# Proteins in Mongolian gerbil gastric corpus after 12 weeks of infection with wild-type or cag-mutant Helicobacter pylori (1 to 102 of 820)

Mongolian gerbils were infected for 12 weeks with a gerbil-adapted Helicobacter pylori strain (7.13) or with mutants lacking CagA, the secreted bacterial oncoprotein, or lacking CagT or CagY, which are needed for a working Cag type IV secretion system. Uninfected animals served as controls. Animals infected with the wild-type strain developed either severe or minimal gastric inflammation and are grouped accordingly. Tryptic peptides from corpus tissue sections were measured by label-free mass spectrometry.

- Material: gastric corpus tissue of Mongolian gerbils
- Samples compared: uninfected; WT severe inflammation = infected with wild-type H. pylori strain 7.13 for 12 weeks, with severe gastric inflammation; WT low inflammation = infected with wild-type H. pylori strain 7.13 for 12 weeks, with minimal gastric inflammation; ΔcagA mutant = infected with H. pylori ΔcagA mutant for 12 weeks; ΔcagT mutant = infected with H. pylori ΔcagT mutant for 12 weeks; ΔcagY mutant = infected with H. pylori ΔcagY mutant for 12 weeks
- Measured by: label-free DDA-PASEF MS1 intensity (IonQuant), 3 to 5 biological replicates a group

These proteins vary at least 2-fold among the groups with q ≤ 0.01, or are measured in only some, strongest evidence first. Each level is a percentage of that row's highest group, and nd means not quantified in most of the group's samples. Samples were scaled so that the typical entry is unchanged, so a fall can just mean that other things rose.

- XP_021498708.1 transducer and activator of transcription 1-alpha/beta isoform X1  uninfected = 1, WT severe inflammation = 100, WT low inflammation = 1, ΔcagA mutant = 1, ΔcagT mutant = 1, ΔcagY mutant = 1
- XP_021485241.1 QUALITY PROTEIN: H-2 class I histocompatibility antigen  uninfected = nd, WT severe inflammation = 100, WT low inflammation = <1, ΔcagA mutant = nd, ΔcagT mutant = <1, ΔcagY mutant = <1
- XP_021491611.1 [Meriones unguiculatus]  uninfected = <1, WT severe inflammation = 100, WT low inflammation = 1, ΔcagA mutant = 3, ΔcagT mutant = 1, ΔcagY mutant = 2
- XP_021499308.1  uninfected = 2, WT severe inflammation = 100, WT low inflammation = 3, ΔcagA mutant = 3, ΔcagT mutant = 2, ΔcagY mutant = 3
- XP_021498254.1 ligase  uninfected = 5, WT severe inflammation = 100, WT low inflammation = 8, ΔcagA mutant = 5, ΔcagT mutant = 7, ΔcagY mutant = 7
- XP_021519801.1 QUALITY PROTEIN: deoxynucleoside triphosphate triphosphohydrolase SAMHD1  uninfected = nd, WT severe inflammation = 100, WT low inflammation = <1, ΔcagA mutant = nd, ΔcagT mutant = nd, ΔcagY mutant = <1
- XP_021519633.1 peroxidase  uninfected = nd, WT severe inflammation = 100, WT low inflammation = 1, ΔcagA mutant = nd, ΔcagT mutant = <1, ΔcagY mutant = <1
- XP_021490726.1 [Meriones unguiculatus]  uninfected = 8, WT severe inflammation = 100, WT low inflammation = 10, ΔcagA mutant = 7, ΔcagT mutant = 10, ΔcagY mutant = 10
- XP_021503677.1 carboxyl-terminal hydrolase 16 isoform X1  uninfected = nd, WT severe inflammation = <1, WT low inflammation = 79, ΔcagA mutant = nd, ΔcagT mutant = 56, ΔcagY mutant = 100
- XP_021484880.1 antigen  uninfected = 3, WT severe inflammation = 100, WT low inflammation = 4, ΔcagA mutant = nd, ΔcagT mutant = 4, ΔcagY mutant = 3
- XP_021506042.1 activator complex subunit 2 isoform X1  uninfected = 4, WT severe inflammation = 100, WT low inflammation = 7, ΔcagA mutant = 4, ΔcagT mutant = 8, ΔcagY mutant = 10
- XP_021517569.1 IMAP family member 4-like  uninfected = 2, WT severe inflammation = 100, WT low inflammation = 3, ΔcagA mutant = 2, ΔcagT mutant = 3, ΔcagY mutant = 2
- XP_021509336.1 elastase inhibitor  uninfected = 6, WT severe inflammation = 100, WT low inflammation = 4, ΔcagA mutant = 11, ΔcagT mutant = 5, ΔcagY mutant = 8
- XP_021488251.1 acid 2-hydroxylase  uninfected = 90, WT severe inflammation = 5, WT low inflammation = 98, ΔcagA mutant = 78, ΔcagT mutant = 100, ΔcagY mutant = 77
- XP_021500376.1  uninfected = 8, WT severe inflammation = 100, WT low inflammation = 7, ΔcagA mutant = 13, ΔcagT mutant = 7, ΔcagY mutant = 6
- XP_021519572.1 aldolase B  uninfected = 86, WT severe inflammation = 7, WT low inflammation = 81, ΔcagA mutant = 100, ΔcagT mutant = 89, ΔcagY mutant = 79
- XP_021491672.1 protein 3  uninfected = nd, WT severe inflammation = 1, WT low inflammation = nd, ΔcagA mutant = nd, ΔcagT mutant = 100, ΔcagY mutant = nd
- XP_021510123.1 transporter 2  uninfected = 67, WT severe inflammation = 4, WT low inflammation = 65, ΔcagA mutant = 100, ΔcagT mutant = 73, ΔcagY mutant = 67
- XP_021512947.1 aminopeptidase  uninfected = 12, WT severe inflammation = 100, WT low inflammation = 16, ΔcagA mutant = 12, ΔcagT mutant = 15, ΔcagY mutant = 14
- XP_021519631.1 [Meriones unguiculatus]  uninfected = nd, WT severe inflammation = 100, WT low inflammation = <1, ΔcagA mutant = nd, ΔcagT mutant = 2, ΔcagY mutant = nd
- XP_021484488.1 voltage-gated channel subfamily E member 2  uninfected = 98, WT severe inflammation = 7, WT low inflammation = 100, ΔcagA mutant = 88, ΔcagT mutant = 88, ΔcagY mutant = 73
- XP_021485254.1 class I histocompatibility antigen  uninfected = nd, WT severe inflammation = 5, WT low inflammation = 100, ΔcagA mutant = nd, ΔcagT mutant = 73, ΔcagY mutant = 85
- XP_021511544.1  uninfected = 5, WT severe inflammation = 100, WT low inflammation = 4, ΔcagA mutant = 4, ΔcagT mutant = 3, ΔcagY mutant = 3
- XP_021492652.1 phosphatase non-receptor type 6 isoform X1  uninfected = 9, WT severe inflammation = 100, WT low inflammation = 12, ΔcagA mutant = 8, ΔcagT mutant = 11, ΔcagY mutant = 13
- XP_021506906.1 diaphanous homolog 1 isoform X1  uninfected = 6, WT severe inflammation = 100, WT low inflammation = 9, ΔcagA mutant = nd, ΔcagT mutant = nd, ΔcagY mutant = 4
- XP_021514606.1  uninfected = 10, WT severe inflammation = 100, WT low inflammation = 7, ΔcagA mutant = 10, ΔcagT mutant = 7, ΔcagY mutant = 6
- XP_021505143.1 intracellular channel protein 5  uninfected = 100, WT severe inflammation = 6, WT low inflammation = 93, ΔcagA mutant = 85, ΔcagT mutant = 94, ΔcagY mutant = 92
- XP_021519867.1 guanine nucleotide exchange factor 1  uninfected = 5, WT severe inflammation = 100, WT low inflammation = 11, ΔcagA mutant = 5, ΔcagT mutant = 7, ΔcagY mutant = 8
- XP_021489322.1 receptor  uninfected = 16, WT severe inflammation = 100, WT low inflammation = 13, ΔcagA mutant = 9, ΔcagT mutant = 13, ΔcagY mutant = 14
- XP_021499971.1 GDP-dissociation inhibitor 2  uninfected = nd, WT severe inflammation = 100, WT low inflammation = nd, ΔcagA mutant = nd, ΔcagT mutant = nd, ΔcagY mutant = 3
- XP_021488531.1 synthetase  uninfected = 87, WT severe inflammation = 10, WT low inflammation = 77, ΔcagA mutant = 100, ΔcagT mutant = 78, ΔcagY mutant = 80
- XP_021509414.1 dehydrogenase  uninfected = 92, WT severe inflammation = 11, WT low inflammation = 91, ΔcagA mutant = 94, ΔcagT mutant = 100, ΔcagY mutant = 76
- XP_021507319.1 subunit beta type-6  uninfected = 64, WT severe inflammation = 6, WT low inflammation = 68, ΔcagA mutant = 100, ΔcagT mutant = 90, ΔcagY mutant = 80
- XP_021518169.1 dehydrogenase  uninfected = 50, WT severe inflammation = 6, WT low inflammation = 100, ΔcagA mutant = 58, ΔcagT mutant = 89, ΔcagY mutant = 73
- XP_021501042.1 A dehydrogenase  uninfected = 84, WT severe inflammation = 11, WT low inflammation = 64, ΔcagA mutant = 100, ΔcagT mutant = 72, ΔcagY mutant = 65
- XP_021491523.1 vault protein  uninfected = nd, WT severe inflammation = 100, WT low inflammation = 3, ΔcagA mutant = nd, ΔcagT mutant = nd, ΔcagY mutant = 3
- XP_021483290.1 partial  uninfected = 89, WT severe inflammation = 9, WT low inflammation = 94, ΔcagA mutant = 100, ΔcagT mutant = 85, ΔcagY mutant = 85
- XP_021496018.1 transhydrogenase  uninfected = 98, WT severe inflammation = 9, WT low inflammation = 97, ΔcagA mutant = 98, ΔcagT mutant = 100, ΔcagY mutant = 71
- XP_021494369.1 acetyltransferase  uninfected = 89, WT severe inflammation = 11, WT low inflammation = 100, ΔcagA mutant = 96, ΔcagT mutant = 85, ΔcagY mutant = 66
- XP_021512842.1 mobility group nucleosome-binding domain-containing protein 3 isoform X1  uninfected = 69, WT severe inflammation = 3, WT low inflammation = 76, ΔcagA mutant = 80, ΔcagT mutant = 38, ΔcagY mutant = 100
- XP_021487121.1 C1q subcomponent subunit B  uninfected = nd, WT severe inflammation = 100, WT low inflammation = 5, ΔcagA mutant = nd, ΔcagT mutant = 7, ΔcagY mutant = 6
- XP_021492230.1 acid-binding protein  uninfected = 98, WT severe inflammation = 12, WT low inflammation = 96, ΔcagA mutant = 100, ΔcagT mutant = 90, ΔcagY mutant = 90
- XP_021483072.1  uninfected = 70, WT severe inflammation = 12, WT low inflammation = 69, ΔcagA mutant = 100, ΔcagT mutant = 62, ΔcagY mutant = 95
- XP_021498829.1 kinase C and casein kinase substrate in neurons protein 2 isoform X4  uninfected = 100, WT severe inflammation = 18, WT low inflammation = 82, ΔcagA mutant = 74, ΔcagT mutant = 92, ΔcagY mutant = 87
- XP_021487789.1 cell lectin-like receptor subfamily G member 2  uninfected = 100, WT severe inflammation = 8, WT low inflammation = 71, ΔcagA mutant = 94, ΔcagT mutant = 88, ΔcagY mutant = 78
- XP_021519107.1 A synthetase 2-like  uninfected = 87, WT severe inflammation = 10, WT low inflammation = 76, ΔcagA mutant = 100, ΔcagT mutant = 80, ΔcagY mutant = 67
- XP_021512905.1 NipSnap homolog 2 isoform X1  uninfected = 79, WT severe inflammation = 13, WT low inflammation = 88, ΔcagA mutant = 100, ΔcagT mutant = 83, ΔcagY mutant = 84
- XP_021508326.1 S-transferase kappa 1 isoform X1  uninfected = 100, WT severe inflammation = 11, WT low inflammation = 89, ΔcagA mutant = 90, ΔcagT mutant = 89, ΔcagY mutant = 66
- XP_021488806.1 carboxylase subunit alpha  uninfected = 99, WT severe inflammation = 11, WT low inflammation = 100, ΔcagA mutant = 82, ΔcagT mutant = 93, ΔcagY mutant = 46
- XP_021509829.1 protein of 170 kDa protein B isoform X1  uninfected = nd, WT severe inflammation = 3, WT low inflammation = 79, ΔcagA mutant = nd, ΔcagT mutant = 100, ΔcagY mutant = 62
- XP_021512167.1 antigen-like  uninfected = nd, WT severe inflammation = 100, WT low inflammation = 6, ΔcagA mutant = nd, ΔcagT mutant = nd, ΔcagY mutant = 7
- XP_021499740.1 malic enzyme  uninfected = 73, WT severe inflammation = 6, WT low inflammation = 87, ΔcagA mutant = 96, ΔcagT mutant = 100, ΔcagY mutant = 64
- XP_021516240.1 isoform X1  uninfected = 74, WT severe inflammation = 4, WT low inflammation = 100, ΔcagA mutant = 67, ΔcagT mutant = 64, ΔcagY mutant = 51
- XP_021487586.1 protein 1 isoform X1  uninfected = 11, WT severe inflammation = 100, WT low inflammation = 7, ΔcagA mutant = nd, ΔcagT mutant = 7, ΔcagY mutant = 7
- XP_021495684.1 [Meriones unguiculatus]  uninfected = 86, WT severe inflammation = 5, WT low inflammation = 100, ΔcagA mutant = 62, ΔcagT mutant = 59, ΔcagY mutant = 61
- XP_021509033.1 demethylase 3B  uninfected = nd, WT severe inflammation = 8, WT low inflammation = 65, ΔcagA mutant = nd, ΔcagT mutant = 100, ΔcagY mutant = 83
- XP_021518043.1 alpha  uninfected = 89, WT severe inflammation = 13, WT low inflammation = 100, ΔcagA mutant = 73, ΔcagT mutant = 84, ΔcagY mutant = 83
- XP_021487517.1 inhibitor heavy chain H2  uninfected = 17, WT severe inflammation = 100, WT low inflammation = 18, ΔcagA mutant = 14, ΔcagT mutant = 15, ΔcagY mutant = 6
- XP_021506820.1 cell nuclear antigen  uninfected = 18, WT severe inflammation = 100, WT low inflammation = 18, ΔcagA mutant = 19, ΔcagT mutant = 16, ΔcagY mutant = 13
- XP_021508566.1 complex subunit Mic19-like  uninfected = 74, WT severe inflammation = 9, WT low inflammation = 82, ΔcagA mutant = 99, ΔcagT mutant = 100, ΔcagY mutant = 89
- XP_021483980.1 b-c1 complex subunit 7  uninfected = 100, WT severe inflammation = 13, WT low inflammation = 78, ΔcagA mutant = 86, ΔcagT mutant = 88, ΔcagY mutant = 81
- XP_021496937.1 [Meriones unguiculatus]  uninfected = 14, WT severe inflammation = 100, WT low inflammation = 18, ΔcagA mutant = 17, ΔcagT mutant = 24, ΔcagY mutant = 19
- XP_021507131.1 RNA helicase 2  uninfected = nd, WT severe inflammation = 100, WT low inflammation = 9, ΔcagA mutant = nd, ΔcagT mutant = 5, ΔcagY mutant = 4
- XP_021507230.1 isoform X4  uninfected = 8, WT severe inflammation = 100, WT low inflammation = 10, ΔcagA mutant = 7, ΔcagT mutant = 10, ΔcagY mutant = 12
- XP_021494015.1 protein Rab-8B  uninfected = nd, WT severe inflammation = 100, WT low inflammation = 12, ΔcagA mutant = nd, ΔcagT mutant = 12, ΔcagY mutant = 14
- XP_021493005.1 repair protein RAD50 isoform X1  uninfected = nd, WT severe inflammation = 100, WT low inflammation = 5, ΔcagA mutant = nd, ΔcagT mutant = nd, ΔcagY mutant = nd
- XP_021493274.1 ligase  uninfected = 86, WT severe inflammation = 14, WT low inflammation = 87, ΔcagA mutant = 100, ΔcagT mutant = 80, ΔcagY mutant = 66
- XP_021484908.1 carboxylase beta chain  uninfected = 57, WT severe inflammation = 4, WT low inflammation = 100, ΔcagA mutant = 62, ΔcagT mutant = 61, ΔcagY mutant = 27
- XP_021513175.1 dehydrogenase subunit alpha  uninfected = 68, WT severe inflammation = 9, WT low inflammation = 98, ΔcagA mutant = 100, ΔcagT mutant = 93, ΔcagY mutant = 61
- XP_021506014.1 activator complex subunit 1  uninfected = 11, WT severe inflammation = 100, WT low inflammation = 20, ΔcagA mutant = 9, ΔcagT mutant = 15, ΔcagY mutant = 13
- XP_021497539.1 isoform X1  uninfected = 84, WT severe inflammation = 21, WT low inflammation = 94, ΔcagA mutant = 93, ΔcagT mutant = 92, ΔcagY mutant = 100
- XP_021514945.1 1-dehydrogenase  uninfected = 20, WT severe inflammation = 100, WT low inflammation = 18, ΔcagA mutant = 22, ΔcagT mutant = 21, ΔcagY mutant = 20
- XP_021514532.1 dehydrogenase B chain  uninfected = 88, WT severe inflammation = 15, WT low inflammation = 87, ΔcagA mutant = 91, ΔcagT mutant = 100, ΔcagY mutant = 86
- XP_021489810.1 dehydrogenase [acylating]  uninfected = 79, WT severe inflammation = 11, WT low inflammation = 100, ΔcagA mutant = 76, ΔcagT mutant = 86, ΔcagY mutant = 66
- XP_021516523.1 aminotransferase [isomerizing] 1 isoform X1  uninfected = 3, WT severe inflammation = 100, WT low inflammation = 15, ΔcagA mutant = 6, ΔcagT mutant = 5, ΔcagY mutant = 5
- XP_021498020.1 ATPase alpha chain 1 isoform X1  uninfected = 93, WT severe inflammation = 10, WT low inflammation = 70, ΔcagA mutant = 100, ΔcagT mutant = 74, ΔcagY mutant = 65
- XP_021493515.1 hydratase  uninfected = 88, WT severe inflammation = 14, WT low inflammation = 92, ΔcagA mutant = 100, ΔcagT mutant = 91, ΔcagY mutant = 71
- XP_021505838.1 synthase  uninfected = 11, WT severe inflammation = 100, WT low inflammation = 14, ΔcagA mutant = 10, ΔcagT mutant = 13, ΔcagY mutant = 12
- XP_021519567.1 3'-phosphoadenosine 5'-phosphosulfate synthase 1  uninfected = 18, WT severe inflammation = 100, WT low inflammation = 16, ΔcagA mutant = 14, ΔcagT mutant = 24, ΔcagY mutant = 17
- XP_021493016.1 b-c1 complex subunit 8  uninfected = 83, WT severe inflammation = 20, WT low inflammation = 79, ΔcagA mutant = 100, ΔcagT mutant = 93, ΔcagY mutant = 84
- XP_021506445.1 synthase subunit epsilon  uninfected = 100, WT severe inflammation = 11, WT low inflammation = 86, ΔcagA mutant = 73, ΔcagT mutant = 80, ΔcagY mutant = 73
- XP_021517586.1 glycoprotein 4  uninfected = 94, WT severe inflammation = 12, WT low inflammation = 67, ΔcagA mutant = 73, ΔcagT mutant = 100, ΔcagY mutant = 72
- XP_021486606.1 tumor-transforming gene 1 protein-interacting protein  uninfected = 68, WT severe inflammation = 14, WT low inflammation = 60, ΔcagA mutant = 100, ΔcagT mutant = 62, ΔcagY mutant = 72
- XP_021515975.1 kinase isoenzyme 1  uninfected = 95, WT severe inflammation = 15, WT low inflammation = 100, ΔcagA mutant = 80, ΔcagT mutant = 93, ΔcagY mutant = 95
- XP_021519247.1 carboxylase beta chain  uninfected = 82, WT severe inflammation = 14, WT low inflammation = 93, ΔcagA mutant = 100, ΔcagT mutant = 79, ΔcagY mutant = 55
- XP_021508693.1 ATPase subunit beta-like  uninfected = 89, WT severe inflammation = 7, WT low inflammation = 79, ΔcagA mutant = 100, ΔcagT mutant = 87, ΔcagY mutant = 75
- XP_021511576.1 factor B  uninfected = nd, WT severe inflammation = 100, WT low inflammation = 7, ΔcagA mutant = nd, ΔcagT mutant = nd, ΔcagY mutant = 6
- XP_021487496.1  uninfected = 19, WT severe inflammation = 100, WT low inflammation = 20, ΔcagA mutant = 8, ΔcagT mutant = 21, ΔcagY mutant = 12
- XP_021498383.1 acyltransferase component of branched-chain alpha-keto acid dehydrogenase complex  uninfected = 72, WT severe inflammation = 9, WT low inflammation = 100, ΔcagA mutant = 96, ΔcagT mutant = 79, ΔcagY mutant = 57
- XP_021491133.1 phosphatase 1G  uninfected = 18, WT severe inflammation = 100, WT low inflammation = 18, ΔcagA mutant = 21, ΔcagT mutant = 23, ΔcagY mutant = 23
- XP_021500105.1 carboxylase alpha chain  uninfected = 69, WT severe inflammation = 13, WT low inflammation = 100, ΔcagA mutant = 89, ΔcagT mutant = 84, ΔcagY mutant = 38
- XP_021484094.1 intracellular channel protein 6  uninfected = 100, WT severe inflammation = 9, WT low inflammation = 64, ΔcagA mutant = 89, ΔcagT mutant = 83, ΔcagY mutant = 74
- XP_021487193.1 4-epimerase  uninfected = 15, WT severe inflammation = 100, WT low inflammation = 10, ΔcagA mutant = 13, ΔcagT mutant = 16, ΔcagY mutant = 5
- XP_021493531.1 [Meriones unguiculatus]  uninfected = nd, WT severe inflammation = 100, WT low inflammation = 5, ΔcagA mutant = nd, ΔcagT mutant = 11, ΔcagY mutant = 6
- XP_021496072.1 aminotransferase  uninfected = 80, WT severe inflammation = 13, WT low inflammation = 95, ΔcagA mutant = 91, ΔcagT mutant = 100, ΔcagY mutant = 80
- XP_021489281.1 factor 8  uninfected = 19, WT severe inflammation = 100, WT low inflammation = 14, ΔcagA mutant = 24, ΔcagT mutant = 20, ΔcagY mutant = 15
- XP_021496900.1 domain-containing protein KCTD12  uninfected = 21, WT severe inflammation = 100, WT low inflammation = 24, ΔcagA mutant = 14, ΔcagT mutant = 16, ΔcagY mutant = 24
- XP_021518703.1 dehydrogenase 2  uninfected = 8, WT severe inflammation = 100, WT low inflammation = nd, ΔcagA mutant = 11, ΔcagT mutant = nd, ΔcagY mutant = 4
- XP_021488095.1 isoform X3  uninfected = 24, WT severe inflammation = 100, WT low inflammation = 19, ΔcagA mutant = 19, ΔcagT mutant = 19, ΔcagY mutant = 18
- XP_021497038.1 GTPase family M protein 1-like isoform X2  uninfected = 15, WT severe inflammation = 100, WT low inflammation = nd, ΔcagA mutant = nd, ΔcagT mutant = nd, ΔcagY mutant = 12
- XP_021509873.1 dehydrogenase  uninfected = 77, WT severe inflammation = 16, WT low inflammation = 81, ΔcagA mutant = 100, ΔcagT mutant = 76, ΔcagY mutant = 60
- XP_021501566.1 phosphoribosyltransferase isoform X1  uninfected = 18, WT severe inflammation = 100, WT low inflammation = 22, ΔcagA mutant = 19, ΔcagT mutant = 21, ΔcagY mutant = 21

STAT1, MHC class I, proteasome activator subunit 2, a GIMAP4-like protein and a peroxidase peak sharply in corpora from severely inflamed wild-type-infected animals. KCNE2, a parietal-cell channel subunit needed for acid secretion, falls to a few percent in that group, as do aldolase B and fatty acid 2-hydroxylase, consistent with loss of gland cells in atrophic gastritis. Gerbils are outbred, so MHC class I variants can differ between animals regardless of infection.